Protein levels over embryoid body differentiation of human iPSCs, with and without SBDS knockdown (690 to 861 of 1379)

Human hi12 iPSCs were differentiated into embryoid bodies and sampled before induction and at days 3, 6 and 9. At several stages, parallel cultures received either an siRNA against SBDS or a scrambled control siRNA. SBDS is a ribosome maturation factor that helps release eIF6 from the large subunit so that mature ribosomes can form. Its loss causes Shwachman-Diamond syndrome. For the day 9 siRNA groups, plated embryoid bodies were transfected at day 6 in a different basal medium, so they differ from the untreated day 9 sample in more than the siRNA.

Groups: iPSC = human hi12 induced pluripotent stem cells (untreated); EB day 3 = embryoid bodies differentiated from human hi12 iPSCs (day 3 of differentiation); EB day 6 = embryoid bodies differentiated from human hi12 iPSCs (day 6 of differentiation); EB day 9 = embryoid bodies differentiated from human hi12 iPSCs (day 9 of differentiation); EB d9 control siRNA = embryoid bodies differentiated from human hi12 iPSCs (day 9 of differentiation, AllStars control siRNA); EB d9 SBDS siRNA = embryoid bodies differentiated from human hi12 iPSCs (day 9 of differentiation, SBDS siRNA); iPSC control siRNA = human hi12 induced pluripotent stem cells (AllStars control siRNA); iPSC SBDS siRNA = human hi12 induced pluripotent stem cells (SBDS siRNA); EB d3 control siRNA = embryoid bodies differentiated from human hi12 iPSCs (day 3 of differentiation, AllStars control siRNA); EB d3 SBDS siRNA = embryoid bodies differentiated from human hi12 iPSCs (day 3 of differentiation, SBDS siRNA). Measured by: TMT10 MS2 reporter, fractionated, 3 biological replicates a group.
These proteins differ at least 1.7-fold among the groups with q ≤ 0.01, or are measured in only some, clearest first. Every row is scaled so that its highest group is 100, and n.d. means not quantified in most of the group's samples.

symbol	description	iPSC	EB day 3	EB day 6	EB day 9	EB d9 control siRNA	EB d9 SBDS siRNA	iPSC control siRNA	iPSC SBDS siRNA	EB d3 control siRNA	EB d3 SBDS siRNA
CTTN	Src substrate cortactin	71	53	83	95	98	100	74	74	57	57
FHDC1	FH2 domain-containing protein 1	59	52	86	90	98	100	61	62	54	55
DDX12P	Putative ATP-dependent DNA helicase DDX12	76	97	68	62	54	52	70	68	98	100
VARS2	Valine--tRNA ligase, mitochondrial	86	100	57	57	55	54	86	86	94	97
LIG4	DNA ligase 4	52	51	66	90	89	100	54	57	49	51
WDFY3	WD repeat and FYVE domain-containing protein 3	56	54	71	82	90	100	56	56	54	53
ATP2A3	Sarcoplasmic/endoplasmic reticulum calcium ATPase 3	82	98	52	49	44	44	82	80	99	100
RBM46	Probable RNA-binding protein 46	99	75	49	50	46	48	98	100	82	87
RIOX2	Ribosomal oxygenase 2	88	96	64	56	53	52	95	95	100	100
CSRP2	Cysteine and glycine-rich protein 2	83	53	81	87	96	100	84	83	54	54
COL2A1	Collagen alpha-1(II) chain	42	38	87	100	72	80	32	34	31	34
IFRD1	Interferon-related developmental regulator 1	43	45	60	71	87	100	49	50	48	52
AASS	Alpha-aminoadipic semialdehyde synthase, mitochondrial	93	99	68	62	58	54	97	95	100	97
ING2	Inhibitor of growth protein 2	93	100	74	60	56	50	91	89	93	96
MAP2K6	Dual specificity mitogen-activated protein kinase kinase 6	100	100	89	69	59	52	95	91	87	85
NPC1	NPC intracellular cholesterol transporter 1	53	57	55	73	82	100	52	54	62	62
MME	Neprilysin	58	55	63	79	89	100	57	59	53	53
APBA1	Amyloid-beta A4 precursor protein-binding family A member 1	38	41	73	81	88	100	39	39	43	39
NACC2	Nucleus accumbens-associated protein 2	53	51	80	93	90	100	53	53	52	52
MACF1	Microtubule actin crosslinking factor 1	68	53	69	85	90	100	66	66	54	54
TOMM5	Mitochondrial import receptor subunit TOM5 homolog	81	99	70	64	59	52	83	84	100	100
NMRAL1	NmrA-like family domain-containing protein 1	79	100	76	62	55	53	79	77	98	98
PTS	6-pyruvoyl tetrahydrobiopterin synthase	55	51	53	92	100	85	58	60	53	56
ANOS1	Anosmin-1	85	88	54	51	53	53	95	100	95	95
NUDT15	Nucleotide triphosphate diphosphatase NUDT15	53	57	78	87	88	100	52	50	56	53
ISYNA1	Inositol-3-phosphate synthase 1	71	57	69	95	100	98	74	74	54	54
PM20D2	Xaa-Arg dipeptidase	64	56	85	99	100	94	61	63	55	57
ADAM19	Disintegrin and metalloproteinase domain-containing protein 19	38	39	68	79	83	100	42	39	39	44
NCAN	Neurocan core protein	34	42	100	85	66	54	36	37	40	42
SLC29A1	Equilibrative nucleoside transporter 1	100	88	67	60	56	49	100	94	92	92
SAMHD1	Deoxynucleoside triphosphate triphosphohydrolase SAMHD1	91	98	100	76	61	52	88	89	98	96
SORD	Sorbitol dehydrogenase	100	86	72	58	57	54	98	95	90	89
MIS18A	Protein Mis18-alpha	95	100	79	62	57	55	95	92	100	100
PPFIBP1	Liprin-beta-1	63	54	75	100	99	100	61	64	57	57
SFXN3	Sideroflexin-3	54	65	77	92	92	100	56	57	60	62
L1TD1	LINE-1 type transposase domain-containing protein 1	80	94	66	56	56	54	82	81	100	99
MLF1	Myeloid leukemia factor 1	99	79	61	51	49	45	100	100	72	71
MYO1C	Unconventional myosin-Ic	65	57	72	93	92	100	69	69	54	54
COL4A1	Collagen alpha-1(IV) chain	58	43	60	71	90	100	51	52	49	50
ENO2	Gamma-enolase	61	62	68	83	86	100	60	60	53	53
AMOTL1	Angiomotin-like protein 1	52	53	65	84	98	100	46	45	57	58
LMO7	LIM domain only protein 7	100	57	55	74	77	87	97	95	58	59
HSPE1	10 kDa heat shock protein, mitochondrial	69	83	58	67	54	50	68	65	100	89
PNMA8A	Paraneoplastic antigen-like protein 8A	91	97	75	62	57	55	100	98	99	99
MTFP1	Mitochondrial fission process protein 1	77	100	59	54	52	51	78	80	95	94
MBOAT1	Membrane-bound glycerophospholipid O-acyltransferase 1	47	53	51	72	85	100	46	49	53	53
OGFRL1	Opioid growth factor receptor-like protein 1	36	34	57	80	87	100	36	40	36	34
LHPP	Phospholysine phosphohistidine inorganic pyrophosphate phosphatase	100	72	63	71	61	52	92	90	60	60
PPT1	Palmitoyl-protein thioesterase 1	72	75	100	98	68	53	59	54	67	67
IRX2	Iroquois-class homeodomain protein IRX-2	66	46	100	67	56	53	67	64	41	45
RAPH1	Ras association (RalGDS/AF-6) and pleckstrin homology domains 1	67	56	81	97	92	100	70	70	54	57
RND2	Rho-related GTP-binding protein RhoN	95	100	90	51	42	43	93	85	80	82
PDP1	[Pyruvate dehydrogenase [acetyl-transferring]]-phosphatase 1, mitochondrial	53	54	59	79	90	100	56	56	53	54
ALDH1B1	Aldehyde dehydrogenase X, mitochondrial	83	98	63	60	55	55	84	84	100	100
RILPL1	RILP-like protein 1	67	55	75	98	100	95	70	73	41	44
SIRPA	Tyrosine-protein phosphatase non-receptor type substrate 1	49	58	100	89	93	89	48	49	58	59
EDIL3	EGF-like repeat and discoidin I-like domain-containing protein 3	53	76	75	100	85	97	57	55	76	76
STRA6	Receptor for retinol uptake STRA6	43	59	100	56	54	49	47	45	55	52
CFAP100	Cilia- and flagella-associated protein 100	25	25	100	74	74	70	22	25	20	23
PDLIM4	PDZ and LIM domain protein 4	78	53	81	100	91	98	78	79	52	53
ACP3	Prostatic acid phosphatase	35	42	42	91	100	74	42	44	40	43
PLCD3	1-phosphatidylinositol 4,5-bisphosphate phosphodiesterase delta-3	54	59	75	86	100	100	57	56	51	52
NANOG	Homeobox protein NANOG	85	95	61	55	58	60	84	88	100	99
GABARAPL1	Gamma-aminobutyric acid receptor-associated protein-like 1	58	55	68	86	91	100	62	64	51	53
MUTYH	Adenine DNA glycosylase	80	100	64	56	50	45	83	78	86	87
UBE2H	Ubiquitin-conjugating enzyme E2 H	51	50	68	73	79	100	49	50	53	51
EHD1	EH domain-containing protein 1	55	56	67	86	89	100	55	55	56	57
SPART	Spartin	96	55	63	63	66	68	100	99	56	59
INPP1	Inositol polyphosphate 1-phosphatase	43	44	57	77	81	100	47	45	47	45
H4C1	Histone H4	76	98	64	67	59	53	71	71	100	93
MST1	Hepatocyte growth factor-like protein	41	50	93	80	94	100	45	41	44	43
FADS2	Acyl-CoA 6-desaturase	78	92	64	53	55	54	77	73	100	97
VGF	Neurosecretory protein VGF	38	44	67	77	86	100	41	42	49	39
PIR	Pirin	100	82	58	55	57	55	94	92	86	83
FOLR1	Folate receptor alpha	45	56	53	100	100	81	46	48	44	49
VAMP8	Vesicle-associated membrane protein 8	66	56	55	96	100	97	61	65	63	60
MBP	Myelin basic protein	64	41	49	70	80	100	61	63	45	47
MARK1	Serine/threonine-protein kinase MARK1	63	56	68	91	94	100	60	57	54	56
ARPC1B	Actin-related protein 2/3 complex subunit 1B	69	55	76	99	92	100	65	68	56	55
CTSD	Cathepsin D	57	72	94	100	79	72	55	54	69	67
PTPN14	Tyrosine-protein phosphatase non-receptor type 14	61	55	79	89	94	100	65	66	58	60
TRIO	Triple functional domain protein	59	55	80	88	92	100	59	60	57	58
DHFR	Dihydrofolate reductase	73	99	89	58	53	51	75	73	100	98
USP53	Ubiquitin carboxyl-terminal hydrolase 53	41	37	52	79	81	100	39	41	36	39
HDAC9	Histone deacetylase 9	38	37	70	72	90	100	38	36	30	34
MICAL2	[F-actin]-monooxygenase MICAL2	39	50	57	84	89	100	36	42	36	38
TTC31	Tetratricopeptide repeat protein 31	25	24	100	63	68	58	25	26	24	24
POLR2D	DNA-directed RNA polymerase II subunit RPB4	45	43	56	46	58	100	49	49	42	44
ZBTB10	Zinc finger and BTB domain-containing protein 10	57	51	70	100	94	85	56	58	56	58
NECTIN3	Nectin-3	50	50	73	77	81	100	51	54	56	56
CFAP97	Cilia- and flagella-associated protein 97	91	56	55	44	47	47	100	99	56	59
FCHO2	F-BAR domain only protein 2	73	54	69	98	91	100	73	75	56	57
SLC2A1	Solute carrier family 2, facilitated glucose transporter member 1	60	73	56	100	98	93	57	58	60	61
TANC1	Protein TANC1	55	55	66	89	100	100	59	57	53	52
YBX3	Y-box-binding protein 3	67	52	75	81	92	100	69	68	61	60
UBASH3B	Ubiquitin-associated and SH3 domain-containing protein B	54	49	59	100	90	98	56	56	54	49
PIP4K2C	Phosphatidylinositol 5-phosphate 4-kinase type-2 gamma	58	55	63	78	86	100	59	60	55	55
SERPINI1	Neuroserpin	100	100	56	49	54	58	92	93	85	88
MARCKS	Myristoylated alanine-rich C-kinase substrate	64	54	79	75	78	100	61	61	49	49
STX12	Syntaxin-12	61	52	77	88	95	100	61	62	55	52
CTNNB1	Catenin beta-1	60	57	75	99	100	97	60	60	57	57
PLCXD1	PI-PLC X domain-containing protein 1	73	100	73	57	50	49	69	67	96	96
PLA2G3	Group 3 secretory phospholipase A2	73	81	55	39	46	34	82	83	88	100
LDHD	Probable D-lactate dehydrogenase, mitochondrial	92	100	78	64	51	48	96	97	94	96
RAP1A	Ras-related protein Rap-1A	61	54	62	76	88	100	67	66	53	54
VWA1	von Willebrand factor A domain-containing protein 1	54	51	79	88	99	100	62	63	53	53
DUSP3	Dual specificity protein phosphatase 3	58	56	75	86	93	100	58	59	57	56
ABRACL	Costars family protein ABRACL	52	44	65	73	81	100	49	55	49	48
IL18	Interleukin-18	51	48	68	100	84	83	52	55	51	48
CDC42BPG	Serine/threonine-protein kinase MRCK gamma	57	56	62	95	95	100	58	58	57	56
H1-4	Histone H1.4	81	85	60	65	57	44	71	67	100	92
NUBP2	Cytosolic Fe-S cluster assembly factor NUBP2	100	57	56	53	53	55	74	59	63	61
CKMT1A	Creatine kinase U-type, mitochondrial	88	100	75	60	57	57	88	87	98	98
EPB41L1	Band 4.1-like protein 1	39	44	75	100	89	93	39	41	40	46
NEFM	Neurofilament medium polypeptide	72	54	100	55	59	70	75	76	56	56
RAB3B	Ras-related protein Rab-3B	55	59	77	84	80	100	55	58	60	59
SRGAP1	SLIT-ROBO Rho GTPase-activating protein 1	54	52	62	73	85	100	51	52	52	52
UAP1L1	UDP-N-acetylhexosamine pyrophosphorylase-like protein 1	49	61	72	89	89	100	56	59	57	58
FAT1	Protocadherin Fat 1	58	55	90	89	88	100	60	61	58	58
TGIF2	Homeobox protein TGIF2	76	76	80	57	52	43	74	72	100	99
KIAA1755	Uncharacterized protein KIAA1755	54	44	62	97	93	100	52	54	43	43
SPAG9	C-Jun-amino-terminal kinase-interacting protein 4	67	55	74	85	89	100	68	69	55	57
ARHGAP24	Rho GTPase-activating protein 24	34	32	38	100	64	72	27	27	25	27
CBFA2T2	Protein CBFA2T2	98	98	66	59	58	57	100	100	85	86
LEPROT	Leptin receptor gene-related protein	35	46	67	91	93	100	47	45	43	56
HECW1	E3 ubiquitin-protein ligase HECW1	50	49	55	100	94	84	49	48	43	46
FAS	Tumor necrosis factor receptor superfamily member 6	31	39	48	74	77	100	34	35	29	38
NAV2	Neuron navigator 2	60	57	77	96	93	100	60	60	60	61
ARPC5	Actin-related protein 2/3 complex subunit 5	68	55	75	95	94	100	66	68	59	57
TMEM135	Transmembrane protein 135	39	38	59	81	82	100	39	40	39	38
USP44	Ubiquitin carboxyl-terminal hydrolase 44	74	99	79	55	55	57	73	71	100	98
APLNR	Apelin receptor	19	28	40	65	84	100	19	22	22	23
IGF2BP2	Insulin-like growth factor 2 mRNA-binding protein 2	66	60	72	98	98	100	67	67	57	58
TPD52L2	Tumor protein D54	65	56	81	93	91	100	67	67	58	59
IFFO2	Intermediate filament family orphan 2	41	42	68	71	79	100	42	45	43	42
GPM6B	Glycoprotein M6B	68	99	63	52	54	55	67	66	100	97
VAV2	Guanine nucleotide exchange factor VAV2	56	58	75	85	88	100	57	58	59	59
NID2	Nidogen-2	61	41	56	80	100	95	73	76	41	43
AKT1	RAC-alpha serine/threonine-protein kinase	56	49	74	100	95	97	54	56	49	47
GCDH	Glutaryl-CoA dehydrogenase, mitochondrial	63	100	55	55	47	44	62	62	84	70
TBRG4	FAST kinase domain-containing protein 4	87	97	71	59	58	57	88	84	100	99
WDR76	WD repeat-containing protein 76	75	100	73	59	55	49	78	75	89	91
L1RE1	LINE-1 retrotransposable element ORF1 protein	96	100	64	57	65	68	98	97	96	98
DHX32	Putative pre-mRNA-splicing factor ATP-dependent RNA helicase DHX32	59	58	65	96	100	92	62	61	52	52
USP3	Ubiquitin carboxyl-terminal hydrolase 3	53	57	66	94	100	90	53	55	49	50
CHEK1	Serine/threonine-protein kinase Chk1	86	92	91	62	59	57	89	88	100	100
C1RL	Complement C1r subcomponent-like protein	100	74	49	50	49	46	80	65	71	72
SOX2	Transcription factor SOX-2	100	91	83	53	51	54	99	98	88	87
AMOT	Angiomotin	49	39	47	82	100	79	52	46	43	42
IQCB1	IQ calmodulin-binding motif-containing protein 1	98	84	74	59	58	56	100	100	75	77
LYN	Tyrosine-protein kinase Lyn	73	59	86	92	95	100	75	77	57	57
PRSS12	Neurotrypsin	52	50	56	100	98	80	50	53	46	50
NIBAN2	Protein Niban 2	72	57	71	97	95	100	71	71	58	58
ABLIM3	Actin-binding LIM protein 3	39	39	60	82	88	100	39	37	38	39
GPRC5B	G-protein coupled receptor family C group 5 member B	74	100	79	57	59	55	79	77	99	99
CPEB2/CPEB3	Cytoplasmic polyadenylation element-binding protein 2	45	43	58	80	79	100	43	47	47	43
LAMP2	Lysosome-associated membrane glycoprotein 2	54	58	67	82	77	100	48	51	54	76
BLVRA	Biliverdin reductase A	64	59	77	92	89	100	65	66	56	56
HMGCS1	Hydroxymethylglutaryl-CoA synthase, cytoplasmic	95	69	65	58	60	58	100	97	91	89
TMEM87B	Transmembrane protein 87B	50	51	63	89	87	100	52	54	47	48
ILK	Scaffold protein ILK	62	57	71	90	91	100	63	65	56	57
BUB1	Mitotic checkpoint serine/threonine-protein kinase BUB1	95	83	78	66	57	57	100	100	91	90
ABI1	Abl interactor 1	63	55	68	84	91	100	65	65	57	58
PRORP	Mitochondrial ribonuclease P catalytic subunit	79	93	63	60	58	57	81	81	100	100
HMGN5	High mobility group nucleosome-binding domain-containing protein 5	100	81	64	54	59	63	91	93	91	94
CNN3	Calponin-3	74	57	91	94	97	100	73	74	58	60
KDM3A	Lysine-specific demethylase 3A	75	100	60	56	56	54	66	67	73	75
NQO1	NAD(P)H dehydrogenase [quinone] 1	85	71	53	70	78	100	91	89	74	72
CORO1A	Coronin-1A	100	84	72	55	57	59	97	94	88	89
EPB41L3	Band 4.1-like protein 3	72	61	77	99	100	99	70	71	56	59
SLC38A5	Sodium-coupled neutral amino acid transporter 5	79	72	62	50	52	51	85	83	100	96
SMTN	Smoothelin	68	59	80	87	92	100	68	69	57	56